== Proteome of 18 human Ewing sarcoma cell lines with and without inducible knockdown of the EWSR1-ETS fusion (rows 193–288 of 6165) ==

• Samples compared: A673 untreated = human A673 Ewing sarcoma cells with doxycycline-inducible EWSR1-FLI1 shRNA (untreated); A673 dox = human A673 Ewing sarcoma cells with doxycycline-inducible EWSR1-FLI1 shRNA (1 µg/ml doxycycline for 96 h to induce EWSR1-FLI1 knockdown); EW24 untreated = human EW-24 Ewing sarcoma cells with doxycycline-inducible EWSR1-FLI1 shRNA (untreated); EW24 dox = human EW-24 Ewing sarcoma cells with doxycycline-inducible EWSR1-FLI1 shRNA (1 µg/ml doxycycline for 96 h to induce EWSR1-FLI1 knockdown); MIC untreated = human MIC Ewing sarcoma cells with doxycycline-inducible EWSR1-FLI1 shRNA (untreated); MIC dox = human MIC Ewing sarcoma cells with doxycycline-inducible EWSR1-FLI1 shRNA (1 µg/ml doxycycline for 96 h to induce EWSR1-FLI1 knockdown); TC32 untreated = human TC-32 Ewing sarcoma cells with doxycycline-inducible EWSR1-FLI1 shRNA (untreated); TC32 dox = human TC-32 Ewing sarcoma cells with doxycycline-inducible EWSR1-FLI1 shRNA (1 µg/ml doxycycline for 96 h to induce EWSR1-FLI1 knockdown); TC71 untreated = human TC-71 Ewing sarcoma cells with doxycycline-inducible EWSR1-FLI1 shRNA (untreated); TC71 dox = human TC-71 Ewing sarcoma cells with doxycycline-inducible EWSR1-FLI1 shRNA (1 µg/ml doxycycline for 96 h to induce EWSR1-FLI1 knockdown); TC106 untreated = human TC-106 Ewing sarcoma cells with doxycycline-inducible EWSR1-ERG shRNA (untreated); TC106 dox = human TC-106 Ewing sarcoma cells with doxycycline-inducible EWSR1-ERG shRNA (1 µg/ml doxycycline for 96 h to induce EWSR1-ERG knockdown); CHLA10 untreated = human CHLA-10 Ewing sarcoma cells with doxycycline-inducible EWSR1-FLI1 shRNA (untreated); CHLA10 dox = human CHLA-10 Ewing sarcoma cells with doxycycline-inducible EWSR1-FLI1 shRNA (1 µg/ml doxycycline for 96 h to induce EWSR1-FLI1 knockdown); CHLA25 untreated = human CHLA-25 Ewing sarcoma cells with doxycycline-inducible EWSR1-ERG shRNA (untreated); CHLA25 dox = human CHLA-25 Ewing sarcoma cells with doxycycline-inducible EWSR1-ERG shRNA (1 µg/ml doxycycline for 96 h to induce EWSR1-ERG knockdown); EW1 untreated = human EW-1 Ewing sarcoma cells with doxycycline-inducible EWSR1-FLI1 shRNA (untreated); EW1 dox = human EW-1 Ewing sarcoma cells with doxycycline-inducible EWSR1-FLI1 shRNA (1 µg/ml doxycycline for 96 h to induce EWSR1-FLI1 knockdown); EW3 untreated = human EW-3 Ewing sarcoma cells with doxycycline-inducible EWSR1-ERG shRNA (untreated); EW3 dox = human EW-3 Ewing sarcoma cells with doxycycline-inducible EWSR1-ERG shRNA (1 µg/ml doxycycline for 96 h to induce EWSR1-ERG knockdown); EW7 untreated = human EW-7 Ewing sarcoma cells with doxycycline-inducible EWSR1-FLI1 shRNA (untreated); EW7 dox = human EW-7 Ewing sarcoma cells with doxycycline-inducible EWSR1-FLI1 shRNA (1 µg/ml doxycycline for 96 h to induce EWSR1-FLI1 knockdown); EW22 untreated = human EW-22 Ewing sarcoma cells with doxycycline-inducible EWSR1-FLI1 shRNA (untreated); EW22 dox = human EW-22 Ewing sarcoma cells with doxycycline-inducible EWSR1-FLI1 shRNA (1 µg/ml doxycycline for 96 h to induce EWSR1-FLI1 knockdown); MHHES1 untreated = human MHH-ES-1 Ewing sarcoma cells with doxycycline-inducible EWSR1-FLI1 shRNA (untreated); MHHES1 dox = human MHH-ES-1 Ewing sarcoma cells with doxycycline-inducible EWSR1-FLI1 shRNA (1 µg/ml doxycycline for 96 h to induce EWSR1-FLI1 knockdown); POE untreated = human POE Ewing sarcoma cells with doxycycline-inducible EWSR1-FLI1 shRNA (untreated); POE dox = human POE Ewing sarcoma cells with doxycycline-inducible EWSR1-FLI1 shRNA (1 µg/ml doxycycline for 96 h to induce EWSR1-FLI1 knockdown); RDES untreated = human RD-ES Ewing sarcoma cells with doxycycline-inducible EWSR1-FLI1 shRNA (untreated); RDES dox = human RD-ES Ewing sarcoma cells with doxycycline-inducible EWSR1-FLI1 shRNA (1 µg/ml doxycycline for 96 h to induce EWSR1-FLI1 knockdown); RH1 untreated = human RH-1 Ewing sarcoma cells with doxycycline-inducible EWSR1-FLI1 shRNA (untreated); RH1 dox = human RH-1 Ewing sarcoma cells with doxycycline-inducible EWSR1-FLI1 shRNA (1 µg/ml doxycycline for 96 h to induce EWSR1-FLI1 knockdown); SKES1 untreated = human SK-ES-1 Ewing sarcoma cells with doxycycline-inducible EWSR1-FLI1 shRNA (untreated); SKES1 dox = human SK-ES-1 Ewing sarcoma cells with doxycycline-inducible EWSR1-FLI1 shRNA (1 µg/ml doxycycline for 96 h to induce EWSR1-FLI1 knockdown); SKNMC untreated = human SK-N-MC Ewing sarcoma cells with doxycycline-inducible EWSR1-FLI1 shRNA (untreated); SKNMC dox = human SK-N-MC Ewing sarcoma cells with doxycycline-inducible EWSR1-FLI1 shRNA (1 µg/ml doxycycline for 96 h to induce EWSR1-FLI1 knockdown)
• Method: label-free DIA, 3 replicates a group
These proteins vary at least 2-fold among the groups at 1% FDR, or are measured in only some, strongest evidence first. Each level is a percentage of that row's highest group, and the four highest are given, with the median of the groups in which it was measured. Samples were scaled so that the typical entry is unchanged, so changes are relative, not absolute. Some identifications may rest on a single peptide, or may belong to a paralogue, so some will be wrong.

symbol,name,levels
FNDC3B,Fibronectin type III domain-containing protein 3B,"A673 dox (100), A673 untreated (57), RDES dox (11), RDES untreated (10), median of 16 (6)"
GSTM4,Glutathione S-transferase Mu 4,"CHLA25 untreated (100), CHLA25 dox (70), EW22 untreated (43), A673 untreated (42), median of 34 (6)"
MXRA7,Matrix-remodeling-associated protein 7,"EW7 dox (100), MHHES1 dox (68), A673 dox (57), RDES dox (54), median of 36 (23)"
FNBP1L,Formin-binding protein 1-like,"EW3 dox (100), MHHES1 dox (63), EW24 dox (62), EW22 dox (56), median of 36 (25)"
PGM2L1,"Glucose 1,6-bisphosphate synthase","EW7 untreated (100), CHLA25 dox (90), TC106 untreated (81), TC106 dox (71), median of 36 (7)"
NIN,Ninein,"TC106 dox (100), TC71 dox (50), TC106 untreated (47), CHLA25 untreated (28), median of 36 (5)"
DIP2B,Disco-interacting protein 2 homolog B,"EW7 dox (100), EW7 untreated (85), POE dox (82), POE untreated (73), median of 36 (43)"
BCL2L13,Bcl-2-like protein 13,"CHLA10 dox (100), CHLA10 untreated (79), TC32 dox (53), CHLA25 dox (46), median of 36 (24)"
RXRA,Retinoic acid receptor RXR-alpha,"A673 untreated (100), SKNMC dox (97), POE untreated (90), A673 dox (83), median of 34 (58)"
TSPAN13,Tetraspanin-13,"EW7 untreated (100), EW7 dox (100), TC71 untreated (22), A673 untreated (20), median of 26 (7)"
DPP8,Dipeptidyl peptidase 8,"EW7 dox (100), EW1 untreated (72), EW7 untreated (70), EW1 dox (68), median of 24 (37)"
SLC7A5,Large neutral amino acids transporter small subunit 1,"CHLA10 untreated (100), TC106 dox (90), TC32 untreated (83), CHLA10 dox (83), median of 36 (11)"
ISG15,Ubiquitin-like protein ISG15,"MHHES1 dox (100), MHHES1 untreated (38), A673 dox (23), TC71 dox (18), median of 32 (10)"
MRPL16,Large ribosomal subunit protein uL16m,"TC71 dox (100), TC71 untreated (86), CHLA10 dox (83), CHLA10 untreated (82), median of 34 (41)"
VPS41,Vacuolar protein sorting-associated protein 41 homolog,"EW24 untreated (100), EW24 dox (98), POE dox (82), POE untreated (66), median of 24 (33)"
CASP1,Caspase-1,"MHHES1 dox (100), MHHES1 untreated (97), CHLA25 untreated (47), CHLA25 dox (47), median of 26 (11)"
EIF4ENIF1,Eukaryotic translation initiation factor 4E transporter,"EW3 dox (100), EW3 untreated (9), CHLA25 dox (6), CHLA25 untreated (5), median of 32 (3)"
RAB3D,Ras-related protein Rab-3D,"EW7 untreated (100), POE untreated (99), RH1 untreated (93), RH1 dox (77), median of 34 (26)"
OSBPL11,Oxysterol-binding protein-related protein 11,"TC106 dox (100), TC106 untreated (91), SKNMC untreated (20), A673 untreated (17), median of 36 (7)"
RHOT1,Mitochondrial Rho GTPase 1,"RH1 dox (100), SKNMC untreated (94), RH1 untreated (93), MHHES1 untreated (86), median of 36 (12)"
SRGAP2,SLIT-ROBO Rho GTPase-activating protein 2,"EW3 dox (100), TC32 dox (98), TC32 untreated (94), EW3 untreated (90), median of 34 (30)"
RCN1,Reticulocalbin-1,"A673 dox (100), RDES dox (86), RDES untreated (73), MHHES1 dox (38), median of 36 (12)"
RPS4Y1,"Small ribosomal subunit protein eS4, Y isoform 1","RH1 dox (100), RH1 untreated (95), EW1 dox (83), EW1 untreated (75), median of 16 (40)"
PCCB,"Propionyl-CoA carboxylase beta chain, mitochondrial","TC71 dox (100), SKNMC dox (74), TC71 untreated (54), SKNMC untreated (41), median of 32 (9)"
ALG9,"Alpha-1,2-mannosyltransferase ALG9","TC106 dox (100), EW22 dox (64), SKES1 dox (63), TC106 untreated (62), median of 30 (34)"
HIRIP3,HIRA-interacting protein 3,"TC106 untreated (100), TC106 dox (75), SKNMC untreated (48), SKNMC dox (40), median of 28 (11)"
NFKB2,Nuclear factor NF-kappa-B p100 subunit,"MHHES1 dox (100), MHHES1 untreated (67), POE dox (63), CHLA25 dox (52), median of 26 (9)"
LIMCH1,LIM and calponin homology domains-containing protein 1,"EW3 dox (100), EW22 dox (97), EW3 untreated (58), EW22 untreated (35), median of 18 (8)"
PRKCB,Protein kinase C beta type,"EW3 untreated (100), EW7 untreated (80), EW3 dox (75), CHLA10 untreated (67), median of 36 (22)"
ATL1,Atlastin-1,"EW3 dox (100), CHLA10 dox (56), CHLA10 untreated (49), A673 dox (47), median of 22 (14)"
NEK7,Serine/threonine-protein kinase Nek7,"MHHES1 dox (100), MHHES1 untreated (61), RDES dox (35), TC32 dox (34), median of 36 (14)"
CAPN1,Calpain-1 catalytic subunit,"EW24 dox (100), EW22 dox (80), TC106 dox (79), CHLA25 dox (77), median of 36 (46)"
ANAPC5,Anaphase-promoting complex subunit 5,"RH1 dox (100), RH1 untreated (73), TC71 untreated (46), TC71 dox (33), median of 36 (16)"
ARFGEF2,Brefeldin A-inhibited guanine nucleotide-exchange protein 2,"RDES dox (100), RH1 dox (84), A673 dox (78), RDES untreated (71), median of 30 (23)"
FHOD1,FH1/FH2 domain-containing protein 1,"EW3 dox (100), RDES dox (93), RDES untreated (84), TC106 dox (71), median of 30 (19)"
RBP1,Retinol-binding protein 1,"CHLA10 untreated (100), CHLA10 dox (84), MHHES1 dox (23), A673 untreated (16), median of 20 (7)"
JAM3,Junctional adhesion molecule C,"EW22 dox (100), EW22 untreated (95), EW3 dox (76), EW3 untreated (73), median of 36 (18)"
AMER2,APC membrane recruitment protein 2,"A673 untreated (100), CHLA25 untreated (88), CHLA10 untreated (64), EW22 untreated (58), median of 28 (14)"
EPPK1,Epiplakin,"RH1 dox (100), RH1 untreated (83), RDES dox (34), A673 dox (33), median of 36 (9)"
GBP1,Guanylate-binding protein 1,"POE dox (100), POE untreated (91), EW3 dox (85), CHLA10 untreated (67), median of 36 (6)"
DDR2,Discoidin domain-containing receptor 2,"POE untreated (100), EW3 untreated (79), EW24 untreated (79), EW24 dox (77), median of 30 (7)"
FERMT3,Fermitin family homolog 3,"RDES untreated (100), A673 untreated (99), RDES dox (99), A673 dox (94), median of 22 (8)"
CAVIN1,Caveolae-associated protein 1,"RDES dox (100), A673 untreated (88), MHHES1 dox (68), MHHES1 untreated (53), median of 24 (12)"
POGLUT3,Protein O-glucosyltransferase 3,"A673 untreated (100), MHHES1 untreated (95), A673 dox (75), MHHES1 dox (74), median of 34 (32)"
SPEN,Msx2-interacting protein,"SKES1 dox (100), EW1 untreated (92), EW1 dox (92), SKES1 untreated (90), median of 36 (44)"
TTC38,Tetratricopeptide repeat protein 38,"POE untreated (100), EW1 dox (93), POE dox (90), EW7 untreated (74), median of 32 (16)"
PTPN14,Tyrosine-protein phosphatase non-receptor type 14,"RDES untreated (100), RDES dox (97), A673 dox (73), A673 untreated (59), median of 22 (22)"
ZNF593,Zinc finger protein 593,"MHHES1 untreated (100), MHHES1 dox (57), SKES1 untreated (38), RH1 untreated (38), median of 36 (15)"
CCDC90B,"Coiled-coil domain-containing protein 90B, mitochondrial","MHHES1 dox (100), SKES1 dox (97), CHLA25 untreated (69), EW3 untreated (68), median of 34 (36)"
DUOX1,Dual oxidase 1,"TC32 dox (100), MHHES1 dox (92), A673 dox (78), RDES dox (72), median of 36 (10)"
HAUS3,HAUS augmin-like complex subunit 3,"SKES1 untreated (100), EW1 untreated (91), SKES1 dox (89), EW1 dox (58), median of 22 (6)"
PXN,Paxillin,"TC32 untreated (100), TC32 dox (71), CHLA25 untreated (51), MHHES1 dox (45), median of 36 (18)"
DAB1,Disabled homolog 1,"SKES1 untreated (100), CHLA10 untreated (60), POE dox (55), POE untreated (50), median of 22 (29)"
SCYL2,SCY1-like protein 2,"CHLA25 untreated (100), TC106 dox (83), TC106 untreated (80), CHLA25 dox (58), median of 36 (23)"
LIN7C,Protein lin-7 homolog C,"EW22 dox (100), TC106 dox (98), CHLA25 untreated (78), EW7 dox (74), median of 32 (41)"
RAC2,Ras-related C3 botulinum toxin substrate 2,"CHLA25 untreated (100), CHLA25 dox (61), RH1 dox (38), EW7 dox (32), median of 24 (15)"
FDFT1,Squalene synthase,"TC32 untreated (100), TC32 dox (90), CHLA25 untreated (85), RDES dox (73), median of 36 (25)"
LMNA,Prelamin-A/C,"TC32 dox (100), RDES dox (81), A673 dox (58), TC32 untreated (46), median of 36 (12)"
SEPTIN4,Septin-4,"EW3 untreated (100), RH1 dox (97), RDES dox (92), RH1 untreated (92), median of 36 (11)"
CTDSPL2,CTD small phosphatase-like protein 2,"TC106 dox (100), TC106 untreated (49), CHLA25 untreated (30), CHLA25 dox (16), median of 36 (5)"
MARCKS,Myristoylated alanine-rich C-kinase substrate,"EW22 dox (100), RDES dox (87), CHLA10 dox (50), EW3 dox (46), median of 36 (20)"
SLC1A4,Neutral amino acid transporter A,"TC32 untreated (100), EW22 untreated (77), A673 untreated (77), TC32 dox (55), median of 30 (15)"
NCAM2,Neural cell adhesion molecule 2,"MIC untreated (100), MIC dox (74), EW22 untreated (51), MHHES1 untreated (50), median of 28 (22)"
SCRN1,Secernin-1,"RDES untreated (100), A673 untreated (81), RDES dox (79), A673 dox (76), median of 36 (21)"
OCIAD2,OCIA domain-containing protein 2,"TC32 untreated (100), TC32 dox (82), CHLA25 dox (64), EW3 untreated (60), median of 26 (20)"
SCPEP1,Retinoid-inducible serine carboxypeptidase,"TC71 dox (100), POE untreated (94), POE dox (82), SKES1 dox (81), median of 34 (37)"
HSPB1,Heat shock protein beta-1,"EW7 dox (100), EW7 untreated (65), TC32 dox (59), TC32 untreated (52), median of 36 (28)"
ARHGAP4,Rho GTPase-activating protein 4,"EW7 untreated (100), TC32 dox (91), CHLA25 dox (89), TC32 untreated (80), median of 20 (33)"
NUMBL,Numb-like protein,"A673 dox (100), TC32 dox (83), RDES dox (79), TC32 untreated (73), median of 30 (35)"
BSDC1,BSD domain-containing protein 1,"CHLA25 dox (100), CHLA25 untreated (94), POE dox (88), EW22 dox (85), median of 32 (43)"
AGL,Glycogen debranching enzyme,"CHLA25 dox (100), EW22 dox (87), CHLA25 untreated (83), EW22 untreated (72), median of 36 (6)"
TPM2,Tropomyosin beta chain,"POE dox (100), TC106 dox (74), POE untreated (55), TC106 untreated (50), median of 36 (22)"
ASCC2,Activating signal cointegrator 1 complex subunit 2,"EW7 dox (100), EW7 untreated (81), EW1 untreated (11), SKNMC untreated (11), median of 36 (8)"
PLEC,Plectin,"A673 dox (100), RDES dox (61), A673 untreated (49), TC32 dox (41), median of 36 (11)"
GMIP,GEM-interacting protein,"EW22 dox (100), RDES dox (51), CHLA10 dox (39), EW3 dox (38), median of 30 (16)"
DDAH2,Putative hydrolase DDAH2,"CHLA10 dox (100), A673 dox (68), CHLA10 untreated (58), EW3 dox (48), median of 36 (15)"
WNT5A,Protein Wnt-5a,"EW3 dox (100), EW24 untreated (77), EW3 untreated (71), EW24 dox (66), median of 22 (18)"
SDC2,Syndecan-2,"A673 dox (100), MHHES1 dox (72), A673 untreated (59), TC32 dox (55), median of 20 (37)"
IFITM3,Interferon-induced transmembrane protein 3,"TC106 untreated (100), EW7 untreated (70), EW7 dox (66), TC106 dox (60), median of 32 (30)"
RPS6KA1,Ribosomal protein S6 kinase alpha-1,"EW7 dox (100), RH1 dox (73), EW7 untreated (70), RH1 untreated (63), median of 34 (27)"
GXYLT1,Glucoside xylosyltransferase 1,"EW24 untreated (100), TC106 untreated (89), EW24 dox (85), CHLA25 untreated (66), median of 32 (11)"
OLFML3,Olfactomedin-like protein 3,"POE untreated (100), POE dox (97), SKES1 untreated (59), EW22 untreated (56), median of 16 (18)"
PYCR1,"Pyrroline-5-carboxylate reductase 1, mitochondrial","SKNMC untreated (100), SKNMC dox (96), SKES1 dox (90), SKES1 untreated (74), median of 36 (29)"
ITM2C,Integral membrane protein 2C,"EW24 dox (100), EW7 dox (85), TC71 dox (77), EW24 untreated (74), median of 18 (25)"
HMOX1,Heme oxygenase 1,"TC106 dox (100), MHHES1 dox (80), CHLA25 dox (60), RDES dox (27), median of 18 (13)"
RRAGC,Ras-related GTP-binding protein C,"EW22 dox (100), EW22 untreated (98), SKES1 dox (84), SKES1 untreated (42), median of 36 (6)"
CCDC59,Thyroid transcription factor 1-associated protein 26,"TC71 untreated (100), TC71 dox (83), EW1 untreated (74), SKES1 dox (63), median of 22 (31)"
MCCC2,"Methylcrotonoyl-CoA carboxylase beta chain, mitochondrial","EW7 dox (100), EW1 dox (80), EW7 untreated (65), SKNMC dox (61), median of 34 (19)"
CC2D1A,Coiled-coil and C2 domain-containing protein 1A,"RH1 dox (100), RH1 untreated (94), CHLA10 untreated (57), CHLA10 dox (56), median of 36 (17)"
MPST,3-mercaptopyruvate sulfurtransferase,"CHLA25 untreated (100), CHLA25 dox (99), POE dox (88), POE untreated (75), median of 36 (35)"
GPX1,Glutathione peroxidase 1,"CHLA10 dox (100), CHLA10 untreated (86), EW24 dox (77), MIC untreated (74), median of 34 (32)"
CAMK2D,Calcium/calmodulin-dependent protein kinase type II subunit delta,"RDES dox (100), A673 dox (85), EW7 dox (58), RDES untreated (44), median of 24 (18)"
FXR2,RNA-binding protein FXR2,"POE untreated (100), POE dox (81), SKNMC untreated (79), RDES untreated (62), median of 36 (40)"
PLXDC2,Plexin domain-containing protein 2,"POE untreated (100), POE dox (55), SKES1 untreated (45), RH1 untreated (45), median of 32 (14)"
DCLK1,Serine/threonine-protein kinase DCLK1,"CHLA25 untreated (100), TC106 dox (70), TC106 untreated (55), EW7 dox (51), median of 34 (11)"
L3MBTL3,Lethal(3)malignant brain tumor-like protein 3,"TC71 untreated (100), TC32 dox (87), RH1 untreated (82), TC71 dox (80), median of 20 (50)"